## Protein levels in human MM.1S myeloma cells after pomalidomide, palbociclib or a CDK6-directed PROTAC

MM.1S multiple myeloma cells were treated with solvent (DMSO), 10 µM pomalidomide, 1 µM palbociclib or 1 µM YKL-06-102 for 24 h, or with palbociclib for only 3 h. Pomalidomide binds cereblon and redirects the CRL4–cereblon ubiquitin ligase to degrade neo-substrates such as the transcription factors IKZF1 and IKZF3 and the ligase ZFP91. Palbociclib inhibits CDK4 and CDK6, which blocks Rb phosphorylation and the G1-to-S transition. YKL-06-102 is a palbociclib-based proteolysis-targeting chimera (PROTAC) that recruits cereblon to degrade CDK6.

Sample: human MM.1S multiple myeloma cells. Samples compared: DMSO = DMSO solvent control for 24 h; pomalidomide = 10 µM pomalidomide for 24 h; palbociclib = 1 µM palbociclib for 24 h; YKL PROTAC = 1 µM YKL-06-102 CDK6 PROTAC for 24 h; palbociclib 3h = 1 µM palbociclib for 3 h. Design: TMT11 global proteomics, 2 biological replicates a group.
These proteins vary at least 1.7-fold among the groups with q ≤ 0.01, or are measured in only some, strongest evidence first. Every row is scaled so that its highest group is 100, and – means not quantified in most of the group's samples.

symbol	name	DMSO	pomalidomide	palbociclib	YKL PROTAC	palbociclib 3h
IKZF1	DNA-binding protein Ikaros	99	22	98	23	100
RRM2	Ribonucleoside-diphosphate reductase subunit M2	94	100	14	20	87
TK1	Thymidine kinase, cytosolic	74	100	23	29	73
PCLAF	PCNA-associated factor	100	96	23	28	97
UBE2C	Ubiquitin-conjugating enzyme E2 C	100	94	27	34	99
CDK6	Cyclin-dependent kinase 6	71	58	100	23	74
DTL	Denticleless protein homolog	100	85	20	26	84
TIPIN	TIMELESS-interacting protein	100	85	29	33	94
SERPINH1	Serpin H1	29	100	32	80	33
KIF11	Kinesin-like protein KIF11	100	99	31	41	95
ESCO2	N-acetyltransferase ESCO2	86	100	33	37	85
GOT2	Aspartate aminotransferase, mitochondrial	30	91	83	100	79
TPX2	Targeting protein for Xklp2	91	100	34	42	93
WEE1	Wee1-like protein kinase	100	93	23	26	87
RRM1	Ribonucleoside-diphosphate reductase large subunit	97	100	31	39	96
CORO1B	Coronin-1B	36	100	40	96	38
ANLN	Anillin	89	100	30	39	88
MIS18A	Protein Mis18-alpha	100	88	36	42	95
PTTG1	Securin	95	100	27	37	94
C12orf57	Protein C10	53	100	36	60	57
UBE2T	Ubiquitin-conjugating enzyme E2 T	100	91	36	38	98
ZFP91	E3 ubiquitin-protein ligase ZFP91	100	30	92	29	94
AURKA	Aurora kinase A	100	97	37	44	97
CHEK1	Serine/threonine-protein kinase Chk1	100	85	38	42	98
HELLS	Lymphoid-specific helicase	100	92	33	37	100
ATAD2	ATPase family AAA domain-containing protein 2	97	100	39	46	99
DONSON	Protein downstream neighbor of Son	92	100	28	36	93
KIF2C	Kinesin-like protein KIF2C	95	100	39	50	93
GTSE1	G2 and S phase-expressed protein 1	91	100	40	48	92
CENPF	Centromere protein F	96	100	35	43	93
CDCA5	Sororin	90	100	33	41	94
BUB1B	Mitotic checkpoint serine/threonine-protein kinase BUB1 beta	93	100	38	45	93
AURKB	Aurora kinase B	96	100	38	45	95
FAM111B	Serine protease FAM111B	100	99	36	43	86
KIFC1	Kinesin-like protein KIFC1	95	100	37	45	94
TPBG	Trophoblast glycoprotein	37	85	43	100	38
UHRF1	E3 ubiquitin-protein ligase UHRF1	100	97	30	36	96
DTX3L	E3 ubiquitin-protein ligase DTX3L	51	100	40	74	51
USP37	Ubiquitin carboxyl-terminal hydrolase 37	100	91	40	44	96
ZWINT	Outer kinetochore KNL1 complex subunit ZWINT	96	100	35	40	93
NIPSNAP3A	Protein NipSnap homolog 3A	30	90	69	100	85
IKZF3	Zinc finger protein Aiolos	95	27	100	27	100
EXO1	Exonuclease 1	100	86	41	42	100
ORC6	Origin recognition complex subunit 6	100	87	31	34	98
TYMS	Thymidylate synthase	99	95	35	40	100
PPIC	Peptidyl-prolyl cis-trans isomerase C	38	73	47	100	36
CDC20	Cell division cycle protein 20 homolog	97	100	32	42	98
CKAP2L	Cytoskeleton-associated protein 2-like	87	100	39	46	97
PLOD2	Procollagen-lysine,2-oxoglutarate 5-dioxygenase 2	50	100	43	77	52
TACC3	Transforming acidic coiled-coil-containing protein 3	95	100	34	42	96
CLSPN	Claspin	100	93	28	36	96
RAD51AP1	RAD51-associated protein 1	100	87	40	42	96
CDCA7L	Cell division cycle-associated 7-like protein	100	95	44	52	99
ECT2	Protein ECT2	100	87	44	45	99
SHCBP1	SHC SH2 domain-binding protein 1	100	92	38	44	99
MTSS1	Protein MTSS 1	33	38	40	100	34
HMMR	Hyaluronan mediated motility receptor	100	98	38	46	98
PLK1	Serine/threonine-protein kinase PLK1	100	92	44	49	97
CASP2	Caspase-2	97	98	46	51	100
WDR76	WD repeat-containing protein 76	97	100	42	47	97
SLBP	Histone RNA hairpin-binding protein	100	83	39	42	89
CCNB1	G2/mitotic-specific cyclin-B1	97	100	36	45	96
KIF20A	Kinesin-like protein KIF20A	95	100	46	57	98
STAP2	Signal-transducing adaptor protein 2	49	100	47	88	53
MELK	Maternal embryonic leucine zipper kinase	88	100	38	43	91
TOP2A	DNA topoisomerase 2-alpha	100	99	47	56	96
CKAP2	Cytoskeleton-associated protein 2	96	100	39	47	100
PIMREG	Protein PIMREG	86	87	41	47	100
CDK4	Cyclin-dependent kinase 4	85	75	85	45	100
CDCA3	Cell division cycle-associated protein 3	86	100	39	49	87
CGN	Cingulin	49	100	47	83	50
DUT	Deoxyuridine 5'-triphosphate nucleotidohydrolase, mitochondrial	89	91	48	54	100
E2F2	Transcription factor E2F2	100	64	39	34	78
KNL1	Outer kinetochore KNL1 complex subunit KNL1	93	100	43	52	93
DLGAP5	Disks large-associated protein 5	96	96	45	52	100
TTK	Dual specificity protein kinase TTK	100	97	51	49	98
TJP2	Tight junction protein 2	68	100	47	73	67
MYBL2	Myb-related protein B	98	93	50	52	100
CCNA2	Cyclin-A2	93	100	32	41	94
PRC1	Protein regulator of cytokinesis 1	84	100	35	41	86
CKS1B	Cyclin-dependent kinases regulatory subunit 1	100	66	46	44	74
CD109	CD109 antigen	52	100	50	78	53
CCNB2	G2/mitotic-specific cyclin-B2	95	100	35	44	93
PCBD1	Pterin-4-alpha-carbinolamine dehydratase	45	72	49	100	54
N4BP2L1	NEDD4-binding protein 2-like 1	70	46	100	55	70
RACGAP1	Rac GTPase-activating protein 1	98	100	43	50	97
USP1	Ubiquitin carboxyl-terminal hydrolase 1	96	100	47	54	90
BRIP1	Fanconi anemia group J protein	99	99	51	58	100
SLFN11	Schlafen family member 11	71	100	49	69	72
CTNNAL1	Alpha-catulin	99	96	51	59	100
SPAG5	Sperm-associated antigen 5	97	96	52	56	100
SKA2	Spindle and kinetochore-associated protein 2	100	100	48	54	97
ARHGAP11A	Rho GTPase-activating protein 11A	98	100	41	50	95
RAB28	Ras-related protein Rab-28	99	46	100	89	99
SIX1/SIX2	Homeobox protein SIX1	100	65	80	46	93
TIMELESS	Protein timeless homolog	97	92	52	54	100
KPNA2	Importin subunit alpha-1	98	96	51	57	100
DTD1	D-aminoacyl-tRNA deacylase 1	100	47	56	53	51
KIF23	Kinesin-like protein KIF23	100	91	47	52	95
NUSAP1	Nucleolar and spindle-associated protein 1	89	100	43	54	90
CHCHD10	Coiled-coil-helix-coiled-coil-helix domain-containing protein 10, mitochondrial	100	47	66	45	71
NUF2	Kinetochore protein Nuf2	100	98	53	60	96
SMTN	Smoothelin	99	99	51	60	100
C4orf46	Renal cancer differentiation gene 1 protein	100	84	50	52	95
KIF22	Kinesin-like protein KIF22	97	99	48	53	100
KIF20B	Kinesin-like protein KIF20B	98	95	46	51	100
BUB1	Mitotic checkpoint serine/threonine-protein kinase BUB1	95	100	42	49	96
CENPE	Centromere-associated protein E	96	100	47	54	98
UNG	Uracil-DNA glycosylase	100	88	51	53	90
HBP1	HMG box-containing protein 1	47	63	84	100	54
E2F8	Transcription factor E2F8	100	89	32	38	100
PTRHD1	Putative peptidyl-tRNA hydrolase PTRHD1	42	100	78	93	63
DNA2	DNA replication ATP-dependent helicase/nuclease DNA2	100	87	51	56	100
ETS1	Protein C-ets-1	99	52	87	49	100
CENPH	Centromere protein H	100	97	55	58	98
BLNK	B-cell linker protein	54	92	68	100	57
CDC45	Cell division control protein 45 homolog	100	97	55	58	100
KDM7A	Lysine-specific demethylase 7A	65	52	100	67	67
CLK1	Dual specificity protein kinase CLK1	55	53	100	57	76
E2F7	Transcription factor E2F7	85	100	35	49	93
PPP1R9A	Neurabin-1	52	99	57	100	52
ST3GAL6	Type 2 lactosamine alpha-2,3-sialyltransferase	53	83	66	100	53
HLA-DRA	HLA class II histocompatibility antigen, DR alpha chain	100	70	47	85	51
IVNS1ABP	Influenza virus NS1A-binding protein	100	91	59	56	100
SIVA1	Apoptosis regulatory protein Siva	97	90	56	56	100
MASTL	Serine/threonine-protein kinase greatwall	95	100	54	62	99
LEF1	Lymphoid enhancer-binding factor 1	95	86	56	56	100
INCENP	Inner centromere protein	86	100	50	58	97
CHAF1A	Chromatin assembly factor 1 subunit A	99	100	56	63	98
IRF4	Interferon regulatory factor 4	80	56	100	56	85
CCND3	G1/S-specific cyclin-D3	100	78	43	46	55
FIRRM	FIGNL1-interacting regulator of recombination and mitosis	96	97	50	54	100
RBBP8	DNA endonuclease RBBP8	99	91	56	57	100
CCL3/CCL3L1	C-C motif chemokine 3	100	60	81	56	91
APEX2	DNA-(apurinic or apyrimidinic site) endonuclease 2	91	90	57	57	100
BIRC5	Baculoviral IAP repeat-containing protein 5	99	98	50	58	100
FAT1	Protocadherin Fat 1	78	55	100	65	78
CIT	Citron Rho-interacting kinase	76	100	49	62	78
DYNC2I2	Cytoplasmic dynein 2 intermediate chain 2	97	93	49	49	100
FYTTD1	UAP56-interacting factor	57	78	94	100	61
SERPINI1	Neuroserpin	54	71	78	100	54
SPDL1	Protein Spindly	96	94	53	56	100
RBL1	Retinoblastoma-like protein 1	99	96	49	57	100
ZNF367	Zinc finger protein 367	100	87	40	40	75
HSF2	Heat shock factor protein 2	100	84	55	54	89
CHAF1B	Chromatin assembly factor 1 subunit B	98	100	53	60	97
KIF18A	Kinesin-like protein KIF18A	100	98	49	57	99
STING1	Stimulator of interferon genes protein	53	81	52	100	43
NCAPG2	Condensin-2 complex subunit G2	98	99	57	63	100
BRCA1	Breast cancer type 1 susceptibility protein	100	95	49	55	98
ASPM	Abnormal spindle-like microcephaly-associated protein	100	100	53	60	98
PBK	Lymphokine-activated killer T-cell-originated protein kinase	94	100	56	62	96
TP53INP1	Tumor protein p53-inducible nuclear protein 1	57	64	100	91	58
CASP8AP2	CASP8-associated protein 2	100	94	57	59	95
STAT4	Signal transducer and activator of transcription 4	53	57	55	100	54
SGO1	Shugoshin 1	90	100	48	53	100
MXD4	Max dimerization protein 4	45	63	82	100	56
PPP1R13L	RelA-associated inhibitor	63	100	58	74	65
MIS18BP1	Mis18-binding protein 1	96	95	56	58	100
PHF19	PHD finger protein 19	89	100	54	63	88
RIGI	Antiviral innate immune response receptor RIG-I	57	80	68	100	56
CHST15	Carbohydrate sulfotransferase 15	58	81	71	100	56
ATAD5	ATPase family AAA domain-containing protein 5	93	94	57	64	100
SLC33A1	Acetyl-coenzyme A transporter 1	100	47	66	70	56
NDC80	Kinetochore protein NDC80 homolog	98	100	55	63	97
STIL	SCL-interrupting locus protein	92	100	54	58	90
LRR1	Leucine-rich repeat protein 1	100	94	51	56	99
HJURP	Holliday junction recognition protein	90	100	44	53	89
AASS	Alpha-aminoadipic semialdehyde synthase, mitochondrial	56	78	64	100	56
MICA	MHC class I polypeptide-related sequence A	75	100	58	98	66
DCAF15	DDB1- and CUL4-associated factor 15	97	90	58	61	100
OBI1	ORC ubiquitin ligase 1	100	96	55	58	97
ESPL1	Separin	98	99	52	59	100
SKA1	SKA complex subunit 1	100	94	48	53	100
CDCA8	Borealin	86	100	57	61	98
BARD1	BRCA1-associated RING domain protein 1	100	100	48	54	99
CUEDC2	CUE domain-containing protein 2	97	92	54	54	100
SKP2	S-phase kinase-associated protein 2	96	100	52	56	98
GGH	Gamma-glutamyl hydrolase	100	55	62	65	59
ARHGAP19	Rho GTPase-activating protein 19	100	94	47	49	99
BBC3	Bcl-2-binding component 3, isoforms 1/2	47	100	89	90	76
KIF18B	Kinesin-like protein KIF18B	100	99	52	53	100
TCF19	Transcription factor 19	84	100	48	54	91
CAPN6	Calpain-6	58	86	60	100	57
CDC7	Cell division cycle 7-related protein kinase	96	97	53	58	100
UBAC2	Ubiquitin-associated domain-containing protein 2	100	58	69	61	68
TMT1A	Thiol S-methyltransferase TMT1A	63	64	71	100	52
FAM110A	Protein FAM110A	100	96	55	56	96
CCHCR1	Coiled-coil alpha-helical rod protein 1	100	98	52	64	96
PEG10	Retrotransposon-derived protein PEG10	99	90	58	58	100
MOXD1	DBH-like monooxygenase protein 1	55	90	58	100	57
SLC29A1	Equilibrative nucleoside transporter 1	100	75	67	56	83
UBE2S	Ubiquitin-conjugating enzyme E2 S	97	95	57	59	100
DBF4	Protein DBF4 homolog A	98	98	56	55	100
DHCR24	Delta(24)-sterol reductase	100	68	61	57	76
DRAP1	Dr1-associated corepressor	100	56	66	57	72
CALHM5	Calcium homeostasis modulator protein 5	57	85	64	100	57
HLA-DRB1	HLA class II histocompatibility antigen, DRB1 beta chain	100	70	57	88	58

IKZF1 and ZFP91 are lowest after pomalidomide and after YKL-06-102, which fits cereblon-directed degradation of neo-substrates by both compounds. CDK6 itself is lowest with the PROTAC but highest after palbociclib. Many S-phase and mitotic proteins, such as RRM2, TK1, PCLAF, E2F8 and AURKA, fall after 24 h of palbociclib or the PROTAC, consistent with G1 arrest, whereas cells given palbociclib for 3 h resemble the control.